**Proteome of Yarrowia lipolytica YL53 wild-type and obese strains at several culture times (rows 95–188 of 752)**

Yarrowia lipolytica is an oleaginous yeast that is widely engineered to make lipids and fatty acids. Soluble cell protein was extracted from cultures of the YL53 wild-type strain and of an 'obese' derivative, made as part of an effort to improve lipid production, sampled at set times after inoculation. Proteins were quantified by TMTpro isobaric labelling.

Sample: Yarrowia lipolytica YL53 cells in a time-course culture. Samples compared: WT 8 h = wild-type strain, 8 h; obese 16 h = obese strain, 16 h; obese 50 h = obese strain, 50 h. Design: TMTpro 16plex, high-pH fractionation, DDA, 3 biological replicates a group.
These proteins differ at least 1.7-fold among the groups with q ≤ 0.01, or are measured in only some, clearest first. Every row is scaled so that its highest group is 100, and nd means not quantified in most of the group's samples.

• YALI_CBS10739_C004140.1 – Note:Protein of unknown function; WT 8 h = 100, obese 16 h = 91, obese 50 h = 36
• YALI_CBS10739_C011120.1 – Note:Similar to pmp31 Plasma membrane proteolipid 31 (Schizosaccharomyces pombe (strain 972 / ATCC 24843)); WT 8 h = 36, obese 16 h = 55, obese 50 h = 100
• YALI_CBS10739_D009000.1 – Note:Similar to MRPL19 Large ribosomal subunit protein uL11m (Saccharomyces cerevisiae (strain ATCC 204508 / S288c)); WT 8 h = 100, obese 16 h = 69, obese 50 h = 37
• YALI_CBS10739_A001960.1 – Note:Similar to PRB1 Cerevisin (Saccharomyces cerevisiae (strain ATCC 204508 / S288c)); WT 8 h = 30, obese 16 h = 36, obese 50 h = 100
• YALI_CBS10739_C011090.1 – Note:Similar to ubc7 Ubiquitin-conjugating enzyme E2-18 kDa (Schizosaccharomyces pombe (strain 972 / ATCC 24843)); WT 8 h = 100, obese 16 h = 49, obese 50 h = 36
• YALI_CBS10739_C004250.1 – Note:Similar to PGUG_00921 Trimethyllysine dioxygenase (Meyerozyma guilliermondii (strain ATCC 6260 / CBS 566 / DSM 6381 / JCM 1539 / NBRC 10279 / NRRL Y-324)); WT 8 h = 100, obese 16 h = 59, obese 50 h = 39
• YALI_CBS10739_A006760.1 – Note:Similar to MOG1 Nuclear import protein MOG1 (Saccharomyces cerevisiae (strain ATCC 204508 / S288c)); WT 8 h = 39, obese 16 h = 53, obese 50 h = 100
• YALI_CBS10739_E005970.1 – Note:Protein of unknown function; WT 8 h = 34, obese 16 h = 37, obese 50 h = 100
• YALI_CBS10739_F006480.1 – Note:Similar to ZRT101 Zinc-regulated transporter 1 (Candida albicans (strain SC5314 / ATCC MYA-2876)); WT 8 h = 19, obese 16 h = 69, obese 50 h = 100
• YALI_CBS10739_C008190.1 – Note:Similar to RPP0 Large ribosomal subunit protein uL10 (Saccharomyces cerevisiae (strain ATCC 204508 / S288c)); WT 8 h = 100, obese 16 h = 54, obese 50 h = 38
• YALI_CBS10739_A001030.1 – Note:Similar to MRPL27 Large ribosomal subunit protein mL41 (Saccharomyces cerevisiae (strain ATCC 204508 / S288c)); WT 8 h = 100, obese 16 h = 70, obese 50 h = 37
• RPL24 – Note:Similar to RPL24 Large ribosomal subunit protein eL24 (Yarrowia lipolytica (strain CLIB 122 / E 150)); WT 8 h = 100, obese 16 h = 50, obese 50 h = 40
• YALI_CBS10739_C006050.1 – Note:Protein of unknown function; WT 8 h = 34, obese 16 h = 43, obese 50 h = 100
• YALI_CBS10739_B003740.1 – Note:Similar to GIT4 Glycerophosphocholine permease GIT4 (Candida albicans (strain SC5314 / ATCC MYA-2876)); WT 8 h = 35, obese 16 h = 42, obese 50 h = 100
• YALI_CBS10739_C011780.1 – Note:Similar to HMGCL Hydroxymethylglutaryl-CoA lyase, mitochondrial (Bos taurus); WT 8 h = 100, obese 16 h = 41, obese 50 h = 38
• YALI_CBS10739_C006830.1 – Note:Protein of unknown function; WT 8 h = 100, obese 16 h = 74, obese 50 h = 36
• YALI_CBS10739_F004200.1 – Note:Protein of unknown function; WT 8 h = 100, obese 16 h = 76, obese 50 h = 36
• YALI_CBS10739_E008440.1 – Note:Similar to pdxT Pyridoxal 5'-phosphate synthase subunit PdxT (Pyrococcus furiosus (strain ATCC 43587 / DSM 3638 / JCM 8422 / Vc1)); WT 8 h = 100, obese 16 h = 70, obese 50 h = 40
• YALI_CBS10739_F001390.1 – Note:Similar to COX13 Cytochrome c oxidase subunit 13, mitochondrial (Saccharomyces cerevisiae (strain ATCC 204508 / S288c)); WT 8 h = 100, obese 16 h = 58, obese 50 h = 36
• YALI_CBS10739_C007670.1 – Note:Similar to RPS16 Small ribosomal subunit protein uS9 (Candida glabrata (strain ATCC 2001 / BCRC 20586 / JCM 3761 / NBRC 0622 / NRRL Y-65 / CBS 138)); WT 8 h = 100, obese 16 h = 61, obese 50 h = 38
• YALI_CBS10739_E008430.1 – Note:Similar to RPS20 Small ribosomal subunit protein uS10 (Candida albicans (strain SC5314 / ATCC MYA-2876)); WT 8 h = 100, obese 16 h = 73, obese 50 h = 36
• YALI_CBS10739_F008180.1 – Note:Similar to SPAC23C11.06c Uncharacterized protein C23C11.06c (Schizosaccharomyces pombe (strain 972 / ATCC 24843)); WT 8 h = 37, obese 16 h = 46, obese 50 h = 100
• YALI_CBS10739_D008840.1 – Note:Similar to MRP2 Small ribosomal subunit protein uS14m (Saccharomyces cerevisiae (strain ATCC 204508 / S288c)); WT 8 h = 100, obese 16 h = 69, obese 50 h = 38
• YALI_CBS10739_A003860.1 – Note:Similar to SPBC460.04c Putative alpha-ketoglutarate-dependent sulfonate dioxygenase (Schizosaccharomyces pombe (strain 972 / ATCC 24843)); WT 8 h = 100, obese 16 h = 42, obese 50 h = 38
• YALI_CBS10739_F008660.1 – Note:Similar to SPCC1672.09 Probable lipase C1672.09 (Schizosaccharomyces pombe (strain 972 / ATCC 24843)); WT 8 h = 40, obese 16 h = 51, obese 50 h = 100
• YALI_CBS10739_B003850.1 – Note:Similar to GAP2 General amino-acid permease GAP2 (Candida albicans (strain SC5314 / ATCC MYA-2876)); WT 8 h = 29, obese 16 h = 32, obese 50 h = 100
• YALI_CBS10739_D000510.1 – Note:Similar to OYE2 NADPH dehydrogenase 2 (Saccharomyces cerevisiae (strain ATCC 204508 / S288c)); WT 8 h = 100, obese 16 h = 45, obese 50 h = 36
• TIF35 – Note:Similar to TIF35 Eukaryotic translation initiation factor 3 subunit G (Yarrowia lipolytica (strain CLIB 122 / E 150)); WT 8 h = 100, obese 16 h = 92, obese 50 h = 38
• YALI_CBS10739_C001530.1 – Note:Similar to RPS25B Small ribosomal subunit protein eS25 (Candida albicans (strain SC5314 / ATCC MYA-2876)); WT 8 h = 100, obese 16 h = 46, obese 50 h = 38
• YALI_CBS10739_A002170.1 – Note:Similar to xanA Alpha-ketoglutarate-dependent xanthine dioxygenase xanA (Emericella nidulans); WT 8 h = 35, obese 16 h = 39, obese 50 h = 100
• YALI_CBS10739_C003920.1 – Note:Protein of unknown function; WT 8 h = 34, obese 16 h = 30, obese 50 h = 100
• YALI_CBS10739_E005270.1 – Note:Similar to Mccc2 Probable methylcrotonoyl-CoA carboxylase beta chain, mitochondrial (Drosophila melanogaster); WT 8 h = 100, obese 16 h = 44, obese 50 h = 39
• YALI_CBS10739_C010110.1 – Note:Protein of unknown function; WT 8 h = 37, obese 16 h = 44, obese 50 h = 100
• YALI_CBS10739_B003000.1 – Note:Similar to CIR2 Probable electron transfer flavoprotein-ubiquinone oxidoreductase, mitochondrial (Saccharomyces cerevisiae (strain ATCC 204508 / S288c)); WT 8 h = 100, obese 16 h = 53, obese 50 h = 41
• YALI_CBS10739_F007450.1 – Note:Similar to GDH NADP-specific glutamate dehydrogenase (Penicillium chrysogenum); WT 8 h = 41, obese 16 h = 39, obese 50 h = 100
• YALI_CBS10739_E012620.1 – Note:Similar to RPL32 Large ribosomal subunit protein eL32 (Saccharomyces cerevisiae (strain ATCC 204508 / S288c)); WT 8 h = 100, obese 16 h = 48, obese 50 h = 41
• YALI_CBS10739_C008510.1 – Note:Similar to CAALFM_C101010WA NADH dehydrogenase [ubiquinone] iron-sulfur protein 4, mitochondrial (Candida albicans (strain SC5314 / ATCC MYA-2876)); WT 8 h = 100, obese 16 h = 58, obese 50 h = 32
• YALI_CBS10739_C002240.1 – Note:Similar to SPBC1703.13c Probable mitochondrial phosphate carrier protein (Schizosaccharomyces pombe (strain 972 / ATCC 24843)); WT 8 h = 39, obese 16 h = 45, obese 50 h = 100
• YALI_CBS10739_A004920.1 – Note:Similar to ADH2 Alcohol dehydrogenase 2 (Yarrowia lipolytica (strain CLIB 122 / E 150)); WT 8 h = 100, obese 16 h = 38, obese 50 h = 44
• YALI_CBS10739_F009890.1 – Note:Similar to SPCC550.07 Putative amidase C550.07 (Schizosaccharomyces pombe (strain 972 / ATCC 24843)); WT 8 h = 44, obese 16 h = 35, obese 50 h = 100
• YALI_CBS10739_E014410.1 – Note:Protein of unknown function; WT 8 h = 81, obese 16 h = 100, obese 50 h = 34
• YALI_CBS10739_E011060.1 – Note:Protein of unknown function; WT 8 h = 39, obese 16 h = 38, obese 50 h = 100
• YALI_CBS10739_F007350.1 – Note:Protein of unknown function; WT 8 h = 100, obese 16 h = 65, obese 50 h = 40
• YALI_CBS10739_B000520.1 – Note:Similar to LEU1 3-isopropylmalate dehydratase (Saccharomyces cerevisiae (strain ATCC 204508 / S288c)); WT 8 h = 100, obese 16 h = 81, obese 50 h = 41
• YALI_CBS10739_B004180.1 – Note:Similar to AO-I Copper amine oxidase 1 (Aspergillus niger); WT 8 h = 100, obese 16 h = 44, obese 50 h = 38
• YALI_CBS10739_A006850.1 – Note:Similar to PHO84 Inorganic phosphate transporter PHO84 (Saccharomyces cerevisiae (strain ATCC 204508 / S288c)); WT 8 h = 37, obese 16 h = 54, obese 50 h = 100
• YALI_CBS10739_E006300.1 – Note:Similar to RSM27 Small ribosomal subunit protein mS33 (Saccharomyces cerevisiae (strain ATCC 204508 / S288c)); WT 8 h = 100, obese 16 h = 67, obese 50 h = 29
• YALI_CBS10739_E014100.1 – Note:Similar to RB0789 5-hydroxyisourate hydrolase 1 (Rhizobium meliloti (strain 1021)); WT 8 h = 37, obese 16 h = 52, obese 50 h = 100
• YALI_CBS10739_B001240.1 – Note:Similar to SPBPB21E7.04c Probable catechol O-methyltransferase 2 (Schizosaccharomyces pombe (strain 972 / ATCC 24843)); WT 8 h = 37, obese 16 h = 56, obese 50 h = 100
• SWC5 – Note:Similar to SWC5 SWR1-complex protein 5 (Yarrowia lipolytica (strain CLIB 122 / E 150)); WT 8 h = 74, obese 16 h = 100, obese 50 h = 36
• YALI_CBS10739_E002000.1 – Note:Protein of unknown function; WT 8 h = 39, obese 16 h = 62, obese 50 h = 100
• YALI_CBS10739_E011050.1 – Note:Similar to YALI0E27071g Translationally-controlled tumor protein homolog (Yarrowia lipolytica (strain CLIB 122 / E 150)); WT 8 h = 100, obese 16 h = 62, obese 50 h = 38
• YALI_CBS10739_D004190.1 – Note:Similar to PDC1 Pyruvate decarboxylase (Kluyveromyces lactis (strain ATCC 8585 / CBS 2359 / DSM 70799 / NBRC 1267 / NRRL Y-1140 / WM37)); WT 8 h = 41, obese 16 h = 49, obese 50 h = 100
• YALI_CBS10739_C000130.1 – Note:Similar to YJR096W Uncharacterized oxidoreductase YJR096W (Saccharomyces cerevisiae (strain ATCC 204508 / S288c)); WT 8 h = 100, obese 16 h = 48, obese 50 h = 42
• YALI_CBS10739_A000060.1 – Note:Protein of unknown function; WT 8 h = 32, obese 16 h = 72, obese 50 h = 100
• YALI_CBS10739_E014140.1 – Note:Protein of unknown function; WT 8 h = 41, obese 16 h = 49, obese 50 h = 100
• YALI_CBS10739_A005930.1 – Note:Similar to GDB1 Glycogen debranching enzyme (Saccharomyces cerevisiae (strain ATCC 204508 / S288c)); WT 8 h = 42, obese 16 h = 60, obese 50 h = 100
• YALI_CBS10739_B005310.1 – Note:Similar to MHO1 MEMO1 family protein MHO1 (Saccharomyces cerevisiae (strain ATCC 204508 / S288c)); WT 8 h = 40, obese 16 h = 45, obese 50 h = 100
• YALI_CBS10739_A004810.1 – Note:Similar to gar1 D-galacturonate reductase (Hypocrea jecorina); WT 8 h = 100, obese 16 h = 70, obese 50 h = 34
• YALI_CBS10739_F005270.1 – Note:Similar to HSP78 Heat shock protein 78, mitochondrial (Candida albicans (strain SC5314 / ATCC MYA-2876)); WT 8 h = 42, obese 16 h = 45, obese 50 h = 100
• YALI_CBS10739_D009740.1 – Note:Similar to Dbt Lipoamide acyltransferase component of branched-chain alpha-keto acid dehydrogenase complex, mitochondrial (Mus musculus); WT 8 h = 100, obese 16 h = 39, obese 50 h = 39
• YALI_CBS10739_C011250.1 – Note:Similar to Large ribosomal subunit protein P1 (Penicillium crustosum); WT 8 h = 100, obese 16 h = 57, obese 50 h = 34
• YALI_CBS10739_C003140.1 – Note:Similar to MRPS17 Small ribosomal subunit protein uS17m (Saccharomyces cerevisiae (strain ATCC 204508 / S288c)); WT 8 h = 100, obese 16 h = 82, obese 50 h = 42
• YALI_CBS10739_E015250.1 – Note:Similar to RPL25 Large ribosomal subunit protein uL23 (Cyberlindnera jadinii); WT 8 h = 100, obese 16 h = 72, obese 50 h = 41
• YALI_CBS10739_C008660.1 – Note:Similar to HNT1 Adenosine 5'-monophosphoramidase HNT1 (Candida albicans (strain SC5314 / ATCC MYA-2876)); WT 8 h = 100, obese 16 h = 50, obese 50 h = 33
• YALI_CBS10739_F001830.1 – Note:Similar to GPH1 Glycogen phosphorylase (Saccharomyces cerevisiae (strain ATCC 204508 / S288c)); WT 8 h = 38, obese 16 h = 51, obese 50 h = 100
• YALI_CBS10739_F003950.1 – Note:Similar to SAP3 Secreted aspartic protease 3 (Candida albicans (strain SC5314 / ATCC MYA-2876)); WT 8 h = 41, obese 16 h = 37, obese 50 h = 100
• FYV4 – Note:Similar to FYV4 Small ribosomal subunit protein mS41 (Yarrowia lipolytica (strain CLIB 122 / E 150)); WT 8 h = 100, obese 16 h = 78, obese 50 h = 37
• YALI_CBS10739_F000210.1 – Note:Protein of unknown function; WT 8 h = 100, obese 16 h = 42, obese 50 h = 20
• YALI_CBS10739_E005310.1 – Note:Similar to MET6 5-methyltetrahydropteroyltriglutamate--homocysteine methyltransferase (Candida albicans (strain SC5314 / ATCC MYA-2876)); WT 8 h = 100, obese 16 h = 81, obese 50 h = 44
• YALI_CBS10739_E014800.1 – Note:Similar to rcf2 Respiratory supercomplex factor 2 homolog C1565.01 (Schizosaccharomyces pombe (strain 972 / ATCC 24843)); WT 8 h = 42, obese 16 h = 64, obese 50 h = 100
• YALI_CBS10739_D009210.1 – Note:Similar to YBR287W Uncharacterized transporter YBR287W (Saccharomyces cerevisiae (strain ATCC 204508 / S288c)); WT 8 h = 37, obese 16 h = 62, obese 50 h = 100
• YALI_CBS10739_E000270.1 – Note:Similar to MET14 Adenylyl-sulfate kinase (Saccharomyces bayanus); WT 8 h = 100, obese 16 h = 91, obese 50 h = 41
• YALI_CBS10739_B002060.1 – Note:Protein of unknown function; WT 8 h = 32, obese 16 h = 52, obese 50 h = 100
• YALI_CBS10739_F009760.1 – Note:Protein of unknown function; WT 8 h = 32, obese 16 h = 50, obese 50 h = 100
• YALI_CBS10739_E004870.1 – Note:Protein of unknown function; WT 8 h = 32, obese 16 h = 68, obese 50 h = 100
• YALI_CBS10739_F003820.1 – Note:Protein of unknown function; WT 8 h = 100, obese 16 h = 69, obese 50 h = 39
• YALI_CBS10739_E005630.1 – Note:Protein of unknown function; WT 8 h = 100, obese 16 h = 96, obese 50 h = 42
• YALI_CBS10739_E013690.1 – Note:Similar to ZRT2 Zinc-regulated transporter 2 (Saccharomyces cerevisiae (strain ATCC 204508 / S288c)); WT 8 h = 41, obese 16 h = 67, obese 50 h = 100
• YALI_CBS10739_D000310.1 – Note:Protein of unknown function; WT 8 h = 83, obese 16 h = 100, obese 50 h = 36
• YALI_CBS10739_B003600.1 – Note:Similar to SOD Superoxide dismutase; WT 8 h = 39, obese 16 h = 95, obese 50 h = 100
• YALI_CBS10739_E008710.1 – Note:Similar to SPAC823.11 Dihydrosphingosine 1-phosphate phosphatase C823.11 (Schizosaccharomyces pombe (strain 972 / ATCC 24843)); WT 8 h = 100, obese 16 h = 41, obese 50 h = 30
• YALI_CBS10739_D002020.1 – Note:Similar to SEF1 Putative transcription factor SEF1 (Eremothecium gossypii (strain ATCC 10895 / CBS 109.51 / FGSC 9923 / NRRL Y-1056)); WT 8 h = 36, obese 16 h = 66, obese 50 h = 100
• YALI_CBS10739_E005850.1 – Note:Similar to MRPS18 Small ribosomal subunit protein uS11m (Saccharomyces cerevisiae (strain ATCC 204508 / S288c)); WT 8 h = 100, obese 16 h = 70, obese 50 h = 42
• YALI_CBS10739_A000980.1 – Note:Similar to NUO2 NADH-ubiquinone oxidoreductase subunit NUO2 (Candida albicans (strain SC5314 / ATCC MYA-2876)); WT 8 h = 100, obese 16 h = 55, obese 50 h = 44
• YALI_CBS10739_F005120.1 – Note:Protein of unknown function; WT 8 h = 35, obese 16 h = 67, obese 50 h = 100
• YALI_CBS10739_E005460.1 – Note:Similar to UMP1 Proteasome maturation factor UMP1 (Saccharomyces cerevisiae (strain ATCC 204508 / S288c)); WT 8 h = 100, obese 16 h = 56, obese 50 h = 33
• YALI_CBS10739_E015880.1 – Note:Similar to PEP4 Saccharopepsin (Saccharomyces cerevisiae (strain ATCC 204508 / S288c)); WT 8 h = 36, obese 16 h = 48, obese 50 h = 100
• YALI_CBS10739_C008620.1 – Note:Similar to RPL11 Large ribosomal subunit protein uL5 (Eremothecium gossypii (strain ATCC 10895 / CBS 109.51 / FGSC 9923 / NRRL Y-1056)); WT 8 h = 100, obese 16 h = 65, obese 50 h = 41
• YALI_CBS10739_D002940.1 – Note:Similar to fetC Iron transport multicopper oxidase fetC (Epichloe festucae (strain E2368)); WT 8 h = 100, obese 16 h = 41, obese 50 h = 37
• GLC3 – Note:Similar to GLC3 1,4-alpha-glucan-branching enzyme (Yarrowia lipolytica (strain CLIB 122 / E 150)); WT 8 h = 45, obese 16 h = 55, obese 50 h = 100
• YALI_CBS10739_E016830.1 – Note:Similar to fc-sdr Short-chain dehydrogenase/reductase (Phomopsis amygdali); WT 8 h = 44, obese 16 h = 61, obese 50 h = 100
• YALI_CBS10739_E005890.1 – Note:Protein of unknown function; WT 8 h = 100, obese 16 h = 100, obese 50 h = 45
• YALI_CBS10739_D005610.1 – Note:Similar to ARB_01864 Secreted protein ARB_01864 (Arthroderma benhamiae (strain ATCC MYA-4681 / CBS 112371)); WT 8 h = 44, obese 16 h = 68, obese 50 h = 100